# Proteins in culture medium of differentiated human HepaRG cells across a 24 h tebufenpyrad dose series

HepaRG is a human liver progenitor cell line from a hepatocellular carcinoma that differentiates into hepatocyte-like and biliary-like cells and secretes many plasma proteins. Tebufenpyrad is a pesticide that blocks mitochondrial complex I, which cuts respiratory ATP production. Differentiated cells were given fresh medium with 0, 1, 5 or 10 µM tebufenpyrad in 1% DMSO for 24 h, and the proteins in the collected medium were measured.

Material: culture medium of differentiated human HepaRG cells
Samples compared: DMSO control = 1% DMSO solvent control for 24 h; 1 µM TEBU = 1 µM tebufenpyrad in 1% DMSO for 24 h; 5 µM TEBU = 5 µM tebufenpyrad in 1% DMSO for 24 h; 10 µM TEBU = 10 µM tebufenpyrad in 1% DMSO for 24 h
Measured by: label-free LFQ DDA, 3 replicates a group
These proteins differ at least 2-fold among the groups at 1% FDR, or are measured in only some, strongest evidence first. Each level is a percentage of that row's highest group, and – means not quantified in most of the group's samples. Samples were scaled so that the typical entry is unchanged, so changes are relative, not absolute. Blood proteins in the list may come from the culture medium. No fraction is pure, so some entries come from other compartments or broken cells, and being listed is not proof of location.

| gene name | name | DMSO control | 1 µM TEBU | 5 µM TEBU | 10 µM TEBU |
| --- | --- | --- | --- | --- | --- |
| CP | Ceruloplasmin | 100 | 32 | 6 | 2 |
| PROS1 | Vitamin K-dependent protein S | 100 | 100 | 14 | 3 |
| SAA4 | Serum amyloid A-4 protein | 100 | 64 | 6 | 3 |
| CHI3L1 | Chitinase-3-like protein 1 | 81 | 100 | 23 | 6 |
| IGFBP2 | Insulin-like growth factor-binding protein 2 | 100 | 68 | 16 | 5 |
| SAA1 | Serum amyloid A-1 protein | 100 | 80 | 19 | 4 |
| LRG1 | Leucine-rich alpha-2-glycoprotein | 100 | 29 | 5 | 2 |
| SERPINA3 | Alpha-1-antichymotrypsin | 100 | 61 | 20 | 6 |
| TIMP1 | Metalloproteinase inhibitor 1 | 100 | 84 | 23 | 6 |
| CFH | Complement factor H | 100 | 81 | 23 | 7 |
| FSTL1 | Follistatin-related protein 1 | 90 | 100 | 17 | 5 |
| FN1 | Fibronectin | 100 | 90 | 25 | 7 |
| C3 | Complement C3 | 100 | 95 | 28 | 8 |
| APOE | Apolipoprotein E | 100 | 94 | 25 | 7 |
| SERPINA5 | Plasma serine protease inhibitor | 77 | 100 | 28 | 8 |
| IGFBP4 | Insulin-like growth factor-binding protein 4 | 100 | 98 | 31 | 9 |
| SLPI | Antileukoproteinase | 93 | 100 | 31 | 8 |
| RARRES2 | Retinoic acid receptor responder protein 2 | 98 | 100 | 30 | 7 |
| C1R | Complement C1r subcomponent | 100 | 92 | 33 | 9 |
| C1S | Complement C1s subcomponent | 100 | 96 | 33 | 9 |
| LBP | Lipopolysaccharide-binding protein | 100 | 58 | 20 | 4 |
| AGRN | Agrin | 100 | 85 | 28 | 8 |
| CPB2 | Carboxypeptidase B2 | 100 | 99 | 31 | 10 |
| FGL1 | Fibrinogen-like protein 1 | 100 | 86 | 27 | 11 |
| CLU | Clusterin | 89 | 100 | 37 | 11 |
| LGALS3BP | Galectin-3-binding protein | 94 | 100 | 39 | 11 |
| EFEMP1 | EGF-containing fibulin-like extracellular matrix protein 1 | 100 | 68 | 17 | 5 |
| CFB | Complement factor B | 100 | 92 | 34 | 11 |
| SERPINA4 | Kallistatin | 100 | 88 | 37 | 11 |
| C4A | Complement C4-A | 89 | 100 | 38 | 12 |
| CST3 | Cystatin-C | 95 | 100 | 39 | 12 |
| AZGP1 | Zinc-alpha-2-glycoprotein | 93 | 100 | 34 | 12 |
| ORM2 | Alpha-1-acid glycoprotein 2 | 85 | 100 | 44 | 14 |
| CFI | Complement factor I | 100 | 95 | 39 | 12 |
| ORM1 | Alpha-1-acid glycoprotein 1 | 88 | 100 | 46 | 14 |
| ANGPTL3 | Angiopoietin-related protein 3 | 100 | 81 | 16 | 8 |
| SERPING1 | Plasma protease C1 inhibitor | 96 | 100 | 41 | 14 |
| GDF15 | Growth/differentiation factor 15 | 9 | 23 | 100 | 49 |
| F12 | Coagulation factor XII | 94 | 100 | 45 | 13 |
| AGT | Angiotensinogen | 86 | 100 | 44 | 18 |
| B2M | Beta-2-microglobulin | 88 | 100 | 55 | 18 |
| CTSD | Cathepsin D | 90 | 100 | 45 | 18 |
| HABP2 | Factor VII-activating protease | 100 | 66 | 4 | 5 |
| ANG | Angiogenin | 100 | 92 | 22 | 11 |
| CPN2 | Carboxypeptidase N subunit 2 | 63 | 100 | 35 | 12 |
| IGFBP1 | Insulin-like growth factor-binding protein 1 | 16 | 9 | 100 | 47 |
| TFPI | Tissue factor pathway inhibitor | 95 | 100 | 47 | 17 |
| G6PD | Glucose-6-phosphate 1-dehydrogenase | 9 | 9 | 49 | 100 |
| B4GALT1 | Beta-1,4-galactosyltransferase 1 | 100 | 81 | 43 | 9 |
| CFHR1 | Complement factor H-related protein 1 | 100 | 63 | 6 | 11 |
| TIMP2 | Metalloproteinase inhibitor 2 | 94 | 100 | 38 | 11 |
| MFGE8 | Lactadherin | 100 | 100 | 28 | 9 |
| GPC1 | Glypican-1 | 82 | 100 | 56 | 24 |
| SERPINE1 | Plasminogen activator inhibitor 1 | 29 | 65 | 100 | 42 |
| NUCB1 | Nucleobindin-1 | 95 | 100 | 52 | 23 |
| MAN1A1 | Mannosyl-oligosaccharide 1,2-alpha-mannosidase IA | 100 | 97 | 47 | 20 |
| TSKU | Tsukushi | 89 | 100 | 56 | 22 |
| BMP1 | Bone morphogenetic protein 1 | 100 | 87 | 17 | 10 |
| CXCL13 | C-X-C motif chemokine 13 | 100 | 10 | 7 | 7 |
| SMOC1 | SPARC-related modular calcium-binding protein 1 | 98 | 100 | 45 | 10 |
| HTRA1 | Serine protease HTRA1 | 100 | 79 | 24 | 9 |
| C4B | Complement C4-B | 84 | 100 | 8 | 15 |
| RPS12 | Small ribosomal subunit protein eS12 | 16 | 25 | 21 | 100 |
| CTSB | Cathepsin B | 52 | 100 | 80 | 26 |
| CMBL | Carboxymethylenebutenolidase homolog | 19 | 18 | 26 | 100 |
| ACAA2 | 3-ketoacyl-CoA thiolase, mitochondrial | 30 | 20 | 100 | 74 |
| TXNRD1 | Thioredoxin reductase 1, cytoplasmic | 26 | 22 | 60 | 100 |
| SULF2 | Extracellular sulfatase Sulf-2 | 100 | 21 | 12 | 16 |
| HNRNPK | Heterogeneous nuclear ribonucleoprotein K | 40 | 20 | 100 | 92 |
| COL6A1 | Collagen alpha-1(VI) chain | 69 | 100 | 16 | 24 |
| SDF4 | 45 kDa calcium-binding protein | 83 | 100 | 93 | 31 |
| DDT/DDTL | D-dopachrome decarboxylase | 36 | 36 | 66 | 100 |
| GAPDH | Glyceraldehyde-3-phosphate dehydrogenase | 38 | 30 | 66 | 100 |
| MMP3 | Stromelysin-1 | 59 | 100 | 66 | 30 |
| NNMT | Nicotinamide N-methyltransferase | 30 | 16 | 27 | 100 |
| DPYSL2 | Dihydropyrimidinase-related protein 2 | 27 | 26 | 40 | 100 |
| PKM | Pyruvate kinase PKM | 35 | 38 | 65 | 100 |
| RPL12 | Large ribosomal subunit protein uL11 | 23 | 25 | 100 | 86 |
| IDI1 | Isopentenyl-diphosphate Delta-isomerase 1 | 24 | 48 | 100 | 72 |
| UGDH | UDP-glucose 6-dehydrogenase | 22 | 28 | 100 | 98 |
| PROCR | Endothelial protein C receptor | 37 | 41 | 100 | 76 |
| GPI | Glucose-6-phosphate isomerase | 35 | 30 | 58 | 100 |
| ADH4 | All-trans-retinol dehydrogenase [NAD(+)] ADH4 | 100 | 40 | 57 | 26 |
| FDPS | Farnesyl pyrophosphate synthase | 38 | 46 | 43 | 100 |
| PGK1 | Phosphoglycerate kinase 1 | 47 | 46 | 73 | 100 |
| ALDOA | Fructose-bisphosphate aldolase A | 39 | 38 | 84 | 100 |
| IL1RL1 | Interleukin-1 receptor-like 1 | 39 | 65 | 100 | 49 |
| INS/INS-IGF2 | Insulin | 75 | 85 | 100 | 42 |
| CD59 | CD59 glycoprotein | 73 | 100 | 87 | 38 |
| EEF2 | Elongation factor 2 | 26 | 28 | 42 | 100 |
| AOC3/AOC2 | Amine oxidase [copper-containing] 3 | 98 | 93 | 100 | 35 |
| GBE1 | 1,4-alpha-glucan-branching enzyme | 37 | 35 | 39 | 100 |
| MDH2 | Malate dehydrogenase, mitochondrial | 41 | 64 | 75 | 100 |
| H2AC18/H2AC11/H2AC14/… | Histone H2A type 2-A | 100 | 84 | 66 | 43 |
| GATM | Glycine amidinotransferase, mitochondrial | 52 | 44 | 80 | 100 |
| BHMT | Betaine--homocysteine S-methyltransferase 1 | 100 | 85 | 72 | 38 |
| HSP90AB1 | Heat shock protein HSP 90-beta | 49 | 55 | 100 | 81 |
| PSMA1 | Proteasome subunit alpha type-1 | 93 | 100 | 92 | 49 |
| ADH1B | All-trans-retinol dehydrogenase [NAD(+)] ADH1B | 100 | 71 | 81 | 50 |
| BLVRB | Flavin reductase (NADPH) | 50 | 49 | 91 | 100 |

Classic hepatocyte-secreted plasma proteins, including ceruloplasmin, complement components, serpins, serum amyloid A and apolipoprotein E, fall steeply at 5 and 10 µM. Intracellular proteins such as aldolase A and HSP90-beta are higher at 5 and 10 µM, and nicotinamide N-methyltransferase at 10 µM. The medium reflects both active secretion and proteins released from stressed or damaged cells, so part of the shift may come from cytotoxicity rather than altered secretion alone.